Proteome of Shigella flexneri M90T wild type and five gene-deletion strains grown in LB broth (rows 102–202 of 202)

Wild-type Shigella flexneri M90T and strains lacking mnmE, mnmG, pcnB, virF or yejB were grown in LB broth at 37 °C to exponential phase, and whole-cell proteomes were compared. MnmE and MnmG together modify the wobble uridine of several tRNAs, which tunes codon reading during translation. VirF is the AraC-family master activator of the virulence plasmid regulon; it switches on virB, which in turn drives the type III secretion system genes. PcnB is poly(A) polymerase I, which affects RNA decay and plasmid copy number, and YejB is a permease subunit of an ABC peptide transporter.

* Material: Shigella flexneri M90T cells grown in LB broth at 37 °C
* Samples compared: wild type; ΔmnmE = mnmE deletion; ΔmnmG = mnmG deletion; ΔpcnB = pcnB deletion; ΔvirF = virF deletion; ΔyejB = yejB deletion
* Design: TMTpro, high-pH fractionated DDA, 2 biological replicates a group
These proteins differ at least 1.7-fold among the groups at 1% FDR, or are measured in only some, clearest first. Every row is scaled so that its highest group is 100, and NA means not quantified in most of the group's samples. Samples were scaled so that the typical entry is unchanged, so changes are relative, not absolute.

arginine ABC transporter substrate-bindingprotein (EKN05_012155): wild type = 100, ΔmnmE = 53, ΔmnmG = 51, ΔpcnB = 88, ΔvirF = 95, ΔyejB = 97; carbohydrate transporter (EKN05_024260): wild type = 89, ΔmnmE = 100, ΔmnmG = 98, ΔpcnB = 49, ΔvirF = 67, ΔyejB = 81; hypothetical protein (EKN05_023585): wild type = 72, ΔmnmE = 100, ΔmnmG = 95, ΔpcnB = 49, ΔvirF = 73, ΔyejB = 75; hydrolase (EKN05_011930): wild type = 100, ΔmnmE = 49, ΔmnmG = 49, ΔpcnB = 67, ΔvirF = 98, ΔyejB = 90; 2,5-didehydrogluconate reductase DkgA (dkgA): wild type = 82, ΔmnmE = 51, ΔmnmG = 49, ΔpcnB = 100, ΔvirF = 76, ΔyejB = 75; dihydroxyacetone kinase ADP-binding subunit DhaL (dhaL): wild type = 80, ΔmnmE = 51, ΔmnmG = 50, ΔpcnB = 100, ΔvirF = 91, ΔyejB = 84; nitrate reductase subunit beta (narH): wild type = 80, ΔmnmE = 47, ΔmnmG = 52, ΔpcnB = 94, ΔvirF = 100, ΔyejB = 77; lysine 6-monooxygenase (EKN05_019665): wild type = 92, ΔmnmE = 54, ΔmnmG = 50, ΔpcnB = 70, ΔvirF = 100, ΔyejB = 96; 4-aminobutyrate transaminase (EKN05_009625): wild type = 53, ΔmnmE = 100, ΔmnmG = 95, ΔpcnB = 60, ΔvirF = 48, ΔyejB = 57; bifunctional threonine ammonia-lyase/L-serineammonia-lyase TdcB (tdcB): wild type = 47, ΔmnmE = 38, ΔmnmG = 38, ΔpcnB = 37, ΔvirF = 100, ΔyejB = 41; tetratricopeptide repeat protein (EKN05_019575): wild type = 83, ΔmnmE = 52, ΔmnmG = 52, ΔpcnB = 84, ΔvirF = 100, ΔyejB = 88; 2-ketobutyrate formate-lyase/pyruvateformate-lyase (tdcE): wild type = 79, ΔmnmE = 47, ΔmnmG = 47, ΔpcnB = 77, ΔvirF = 100, ΔyejB = 74; D-3-phosphoglycerate dehydrogenase (EKN05_000895): wild type = 98, ΔmnmE = 53, ΔmnmG = 53, ΔpcnB = 100, ΔvirF = 87, ΔyejB = 91.
YjjI family glycine radical enzyme (EKN05_016815): wild type = 76, ΔmnmE = 43, ΔmnmG = 44, ΔpcnB = 66, ΔvirF = 100, ΔyejB = 76; DUF1315 family protein (EKN05_008965): wild type = 59, ΔmnmE = 75, ΔmnmG = 39, ΔpcnB = 34, ΔvirF = 37, ΔyejB = 100; exodeoxyribonuclease VII small subunit (xseB): wild type = 26, ΔmnmE = 77, ΔmnmG = 37, ΔpcnB = 36, ΔvirF = 34, ΔyejB = 100; 16S rRNA (guanine(527)-N(7))-methyltransferaseRsmG (rsmG): wild type = 71, ΔmnmE = 86, ΔmnmG = 100, ΔpcnB = 50, ΔvirF = 61, ΔyejB = 64; dicarboxylate/amino acid:cation symporter (EKN05_021175): wild type = 52, ΔmnmE = 93, ΔmnmG = 100, ΔpcnB = 59, ΔvirF = 50, ΔyejB = 58; glutamine--fructose-6-phosphate transaminase(isomerizing) (glmS): wild type = 51, ΔmnmE = 56, ΔmnmG = 58, ΔpcnB = 100, ΔvirF = 58, ΔyejB = 51; NADP-specific glutamate dehydrogenase (EKN05_008865): wild type = 98, ΔmnmE = 60, ΔmnmG = 56, ΔpcnB = 59, ΔvirF = 48, ΔyejB = 100; peroxiredoxin OsmC (osmC): wild type = 100, ΔmnmE = 54, ΔmnmG = 54, ΔpcnB = 89, ΔvirF = 98, ΔyejB = 93; fumarate hydratase (EKN05_007975): wild type = 64, ΔmnmE = 99, ΔmnmG = 100, ΔpcnB = 65, ΔvirF = 52, ΔyejB = 63; VOC family protein (EKN05_007155): wild type = 98, ΔmnmE = 54, ΔmnmG = 54, ΔpcnB = 72, ΔvirF = 92, ΔyejB = 100; replication regulatory protein RepA (repA): wild type = 88, ΔmnmE = 99, ΔmnmG = 100, ΔpcnB = 52, ΔvirF = 83, ΔyejB = 82; plasmid stabilization protein (EKN05_024435): wild type = 78, ΔmnmE = 97, ΔmnmG = 100, ΔpcnB = 52, ΔvirF = 70, ΔyejB = 73; superoxide dismutase (sodB): wild type = 59, ΔmnmE = 99, ΔmnmG = 100, ΔpcnB = 75, ΔvirF = 60, ΔyejB = 50.
(Fe-S)-binding protein (EKN05_014980): wild type = 54, ΔmnmE = 97, ΔmnmG = 100, ΔpcnB = 51, ΔvirF = 63, ΔyejB = 49; glycine cleavage system aminomethyltransferaseGcvT (gcvT): wild type = 86, ΔmnmE = 54, ΔmnmG = 54, ΔpcnB = 100, ΔvirF = 87, ΔyejB = 82; nitrate reductase subunit alpha (EKN05_010045): wild type = 83, ΔmnmE = 50, ΔmnmG = 55, ΔpcnB = 95, ΔvirF = 100, ΔyejB = 78; alpha-ketoglutarate permease (kgtP): wild type = 63, ΔmnmE = 100, ΔmnmG = 92, ΔpcnB = 64, ΔvirF = 45, ΔyejB = 63; FAD-binding oxidoreductase (EKN05_009630): wild type = 50, ΔmnmE = 100, ΔmnmG = 93, ΔpcnB = 74, ΔvirF = 45, ΔyejB = 52; 1-deoxyxylulose-5-phosphate synthase YajO (yajO): wild type = 90, ΔmnmE = 57, ΔmnmG = 55, ΔpcnB = 97, ΔvirF = 100, ΔyejB = 86; putative sulfurtransferase YedF (yedF): wild type = 37, ΔmnmE = 100, ΔmnmG = 53, ΔpcnB = 36, ΔvirF = 33, ΔyejB = 62; glutaminase (EKN05_014250): wild type = 67, ΔmnmE = 48, ΔmnmG = 48, ΔpcnB = 100, ΔvirF = 80, ΔyejB = 64; formate C-acetyltransferase (pflB): wild type = 76, ΔmnmE = 44, ΔmnmG = 47, ΔpcnB = 73, ΔvirF = 100, ΔyejB = 70; cytochrome bd-II oxidase subunit 1 (appC): wild type = 60, ΔmnmE = 47, ΔmnmG = 46, ΔpcnB = 100, ΔvirF = 77, ΔyejB = 63; glycerol-3-phosphate dehydrogenase subunit GlpB (glpB): wild type = 100, ΔmnmE = 45, ΔmnmG = 51, ΔpcnB = 72, ΔvirF = 88, ΔyejB = 88; transcriptional regulator LrhA (lrhA): wild type = 55, ΔmnmE = 92, ΔmnmG = 100, ΔpcnB = 61, ΔvirF = 59, ΔyejB = 61; hypothetical protein (EKN05_019250): wild type = 33, ΔmnmE = 87, ΔmnmG = 57, ΔpcnB = 60, ΔvirF = 63, ΔyejB = 100.
AsmA family protein (EKN05_021155): wild type = 100, ΔmnmE = 58, ΔmnmG = 56, ΔpcnB = 86, ΔvirF = 95, ΔyejB = 97; peptide-methionine (S)-S-oxide reductase MsrA (msrA): wild type = 93, ΔmnmE = 56, ΔmnmG = 57, ΔpcnB = 97, ΔvirF = 100, ΔyejB = 94; nitrate reductase subunit alpha (EKN05_007295): wild type = 84, ΔmnmE = 48, ΔmnmG = 55, ΔpcnB = 95, ΔvirF = 100, ΔyejB = 71; bifunctional acetaldehyde-CoA/alcoholdehydrogenase (adhE): wild type = 100, ΔmnmE = 52, ΔmnmG = 51, ΔpcnB = 66, ΔvirF = 97, ΔyejB = 97; virulence factor VirK (virK): wild type = 87, ΔmnmE = 99, ΔmnmG = 100, ΔpcnB = 54, ΔvirF = 72, ΔyejB = 79; glycine betaine ABC transporter ATP bindingprotein YehX (yehX): wild type = 97, ΔmnmE = 59, ΔmnmG = 55, ΔpcnB = 100, ΔvirF = 94, ΔyejB = 100; dihydroxyacetone kinase subunit DhaM (dhaM): wild type = 92, ΔmnmE = 56, ΔmnmG = 57, ΔpcnB = 98, ΔvirF = 95, ΔyejB = 100; succinate--CoA ligase subunit alpha (sucD): wild type = 80, ΔmnmE = 100, ΔmnmG = 94, ΔpcnB = 73, ΔvirF = 53, ΔyejB = 74; L-threonylcarbamoyladenylate synthase type 1TsaC (tsaC): wild type = 61, ΔmnmE = 100, ΔmnmG = 95, ΔpcnB = 58, ΔvirF = 57, ΔyejB = 60; hypothetical protein (EKN05_006460): wild type = 67, ΔmnmE = 100, ΔmnmG = 97, ΔpcnB = 84, ΔvirF = 44, ΔyejB = 65; ubiquinone-dependent pyruvate dehydrogenase (poxB): wild type = 95, ΔmnmE = 57, ΔmnmG = 58, ΔpcnB = 100, ΔvirF = 88, ΔyejB = 85; bifunctional UDP-sugar hydrolase/5'-nucleotidase (EKN05_024485): wild type = 89, ΔmnmE = 100, ΔmnmG = 100, ΔpcnB = 56, ΔvirF = 62, ΔyejB = 86; integrase (EKN05_001480): wild type = 95, ΔmnmE = 60, ΔmnmG = 56, ΔpcnB = 67, ΔvirF = 65, ΔyejB = 100.
inverse autotransporter invasin YchO (ychO): wild type = 96, ΔmnmE = 87, ΔmnmG = 83, ΔpcnB = 69, ΔvirF = 55, ΔyejB = 100; 2-amino-4-hydroxy-6-hydroxymethyldihydropteridinediphosphokinase (folK): wild type = 68, ΔmnmE = 57, ΔmnmG = 56, ΔpcnB = 100, ΔvirF = 60, ΔyejB = 75; 2-oxoglutarate dehydrogenase E1 component (sucA): wild type = 64, ΔmnmE = 100, ΔmnmG = 97, ΔpcnB = 62, ΔvirF = 54, ΔyejB = 65; cardiolipin synthase ClsB (clsB): wild type = 80, ΔmnmE = 56, ΔmnmG = 50, ΔpcnB = 100, ΔvirF = 82, ΔyejB = 90; 6-phosphofructokinase (pfkA): wild type = 96, ΔmnmE = 60, ΔmnmG = 58, ΔpcnB = 73, ΔvirF = 100, ΔyejB = 96; DUF4102 domain-containing protein (EKN05_019570): wild type = 86, ΔmnmE = 56, ΔmnmG = 57, ΔpcnB = 87, ΔvirF = 100, ΔyejB = 75; nitrate reductase molybdenum cofactor assemblychaperone (narJ): wild type = 92, ΔmnmE = 51, ΔmnmG = 55, ΔpcnB = 94, ΔvirF = 100, ΔyejB = 91; N-acetyl-gamma-glutamyl-phosphate reductase (argC): wild type = 100, ΔmnmE = 56, ΔmnmG = 54, ΔpcnB = 70, ΔvirF = 94, ΔyejB = 94; acetylornithine deacetylase (argE): wild type = 100, ΔmnmE = 64, ΔmnmG = 60, ΔpcnB = 62, ΔvirF = 57, ΔyejB = 76; Ni/Fe-hydrogenase large subunit (hyaB): wild type = 90, ΔmnmE = 55, ΔmnmG = 60, ΔpcnB = 100, ΔvirF = 96, ΔyejB = 82; aldehyde dehydrogenase PuuC (puuC): wild type = 69, ΔmnmE = 100, ΔmnmG = 95, ΔpcnB = 67, ΔvirF = 53, ΔyejB = 67; UDP-glucose--(galactosyl) LPSalpha1,2-glucosyltransferase (EKN05_019400): wild type = 97, ΔmnmE = 56, ΔmnmG = 56, ΔpcnB = 74, ΔvirF = 86, ΔyejB = 100; ADP-forming succinate--CoA ligase subunit beta (sucC): wild type = 74, ΔmnmE = 100, ΔmnmG = 94, ΔpcnB = 69, ΔvirF = 53, ΔyejB = 72.
succinate dehydrogenase iron-sulfur subunit (EKN05_013430): wild type = 70, ΔmnmE = 100, ΔmnmG = 95, ΔpcnB = 79, ΔvirF = 51, ΔyejB = 74; DNA starvation/stationary phase protectionprotein (EKN05_012420): wild type = 85, ΔmnmE = 57, ΔmnmG = 59, ΔpcnB = 100, ΔvirF = 83, ΔyejB = 78; hypothetical protein (EKN05_008440): wild type = 79, ΔmnmE = 99, ΔmnmG = 100, ΔpcnB = 75, ΔvirF = 57, ΔyejB = 79; thioesterase family protein (EKN05_020570): wild type = 72, ΔmnmE = 100, ΔmnmG = 97, ΔpcnB = 70, ΔvirF = 57, ΔyejB = 73; osmotically-inducible lipoprotein OsmE (osmE): wild type = 100, ΔmnmE = 55, ΔmnmG = 53, ΔpcnB = 86, ΔvirF = 95, ΔyejB = 77; protein SlyX (EKN05_022280): wild type = 68, ΔmnmE = 100, ΔmnmG = 42, ΔpcnB = 42, ΔvirF = 56, ΔyejB = 100; transcription modulator YdgT (ydgT): wild type = 50, ΔmnmE = 100, ΔmnmG = 74, ΔpcnB = 52, ΔvirF = 53, ΔyejB = 69; L-lactate permease (lldP): wild type = 58, ΔmnmE = 100, ΔmnmG = 99, ΔpcnB = 63, ΔvirF = 55, ΔyejB = 60; 6-phosphogluconate phosphatase (yieH): wild type = 86, ΔmnmE = 55, ΔmnmG = 63, ΔpcnB = 97, ΔvirF = 100, ΔyejB = 81; non-heme ferritin-like protein (EKN05_006235): wild type = 77, ΔmnmE = 100, ΔmnmG = 91, ΔpcnB = 61, ΔvirF = 52, ΔyejB = 94; bifunctional glutathionylspermidine (EKN05_000500): wild type = 70, ΔmnmE = 54, ΔmnmG = 53, ΔpcnB = 72, ΔvirF = 88, ΔyejB = 100; DUF883 domain-containing protein (EKN05_023360): wild type = 83, ΔmnmE = 57, ΔmnmG = 59, ΔpcnB = 100, ΔvirF = 80, ΔyejB = 75; DNA-binding protein StpA (stpA): wild type = 56, ΔmnmE = 98, ΔmnmG = 100, ΔpcnB = 67, ΔvirF = 65, ΔyejB = 66.
cell-envelope stress modulator CpxP (cpxP): wild type = 86, ΔmnmE = 67, ΔmnmG = 50, ΔpcnB = 64, ΔvirF = 85, ΔyejB = 100; choline dehydrogenase (betA): wild type = 90, ΔmnmE = 96, ΔmnmG = 100, ΔpcnB = 92, ΔvirF = 54, ΔyejB = 85; non-heme ferritin (ftnA): wild type = 51, ΔmnmE = 100, ΔmnmG = 94, ΔpcnB = 69, ΔvirF = 62, ΔyejB = 69; DNA-directed RNA polymerase subunit omega (rpoZ): wild type = 67, ΔmnmE = 89, ΔmnmG = 52, ΔpcnB = 48, ΔvirF = 60, ΔyejB = 100; 3-ketoacyl-ACP reductase (EKN05_017475): wild type = 64, ΔmnmE = 93, ΔmnmG = 100, ΔpcnB = 68, ΔvirF = 55, ΔyejB = 65; DUF1778 domain-containing protein (EKN05_023490): wild type = 61, ΔmnmE = 97, ΔmnmG = 100, ΔpcnB = 55, ΔvirF = 64, ΔyejB = 71; succinate dehydrogenase/fumarate reductaseiron-sulfur subunit (EKN05_017330): wild type = 77, ΔmnmE = 52, ΔmnmG = 56, ΔpcnB = 92, ΔvirF = 100, ΔyejB = 73; anaerobic ribonucleoside-triphosphate reductase (nrdD): wild type = 58, ΔmnmE = 66, ΔmnmG = 75, ΔpcnB = 87, ΔvirF = 100, ΔyejB = 51; hemin uptake protein HemP (hemP): wild type = 55, ΔmnmE = 74, ΔmnmG = 46, ΔpcnB = 47, ΔvirF = 55, ΔyejB = 100; NAD(P)-dependent oxidoreductase (EKN05_004755): wild type = 56, ΔmnmE = 95, ΔmnmG = 100, ΔpcnB = 59, ΔvirF = 57, ΔyejB = 61; DUF485 domain-containing protein (EKN05_018200): wild type = 54, ΔmnmE = 100, ΔmnmG = 90, ΔpcnB = 78, ΔvirF = 50, ΔyejB = 62; D-alanyl-D-alanine-carboxypeptidase/endopeptidaseAmpH (ampH): wild type = 81, ΔmnmE = 58, ΔmnmG = 57, ΔpcnB = 45, ΔvirF = 90, ΔyejB = 100; DNA gyrase inhibitor YacG (yacG): wild type = 76, ΔmnmE = 80, ΔmnmG = 52, ΔpcnB = 48, ΔvirF = 65, ΔyejB = 100.
ATP-dependent dethiobiotin synthetase BioD (bioD): wild type = 84, ΔmnmE = 52, ΔmnmG = 60, ΔpcnB = 100, ΔvirF = 99, ΔyejB = 73; phosphate starvation-inducible protein PsiF (psiF): wild type = 47, ΔmnmE = 51, ΔmnmG = 44, ΔpcnB = 72, ΔvirF = 71, ΔyejB = 100; cell division protein CpoB (cpoB): wild type = 71, ΔmnmE = 100, ΔmnmG = 61, ΔpcnB = 50, ΔvirF = 68, ΔyejB = 82; GrxA family glutaredoxin (EKN05_012210): wild type = 92, ΔmnmE = 91, ΔmnmG = 66, ΔpcnB = 53, ΔvirF = 89, ΔyejB = 100; transcriptional regulator (EKN05_023520): wild type = 91, ΔmnmE = 90, ΔmnmG = 84, ΔpcnB = 70, ΔvirF = 56, ΔyejB = 100; DUF1778 domain-containing protein (EKN05_023740): wild type = 66, ΔmnmE = 100, ΔmnmG = 76, ΔpcnB = 53, ΔvirF = 66, ΔyejB = 84; RNA chaperone Hfq (hfq): wild type = 72, ΔmnmE = 83, ΔmnmG = 54, ΔpcnB = 49, ΔvirF = 60, ΔyejB = 100; protein YaiA (yaiA): wild type = 69, ΔmnmE = 62, ΔmnmG = 50, ΔpcnB = 52, ΔvirF = 59, ΔyejB = 100; U32 family peptidase (EKN05_023130): wild type = 78, ΔmnmE = 57, ΔmnmG = 70, ΔpcnB = 78, ΔvirF = 100, ΔyejB = 81; trp operon repressor (trpR): wild type = 54, ΔmnmE = 100, ΔmnmG = 87, ΔpcnB = 86, ΔvirF = 66, ΔyejB = 95.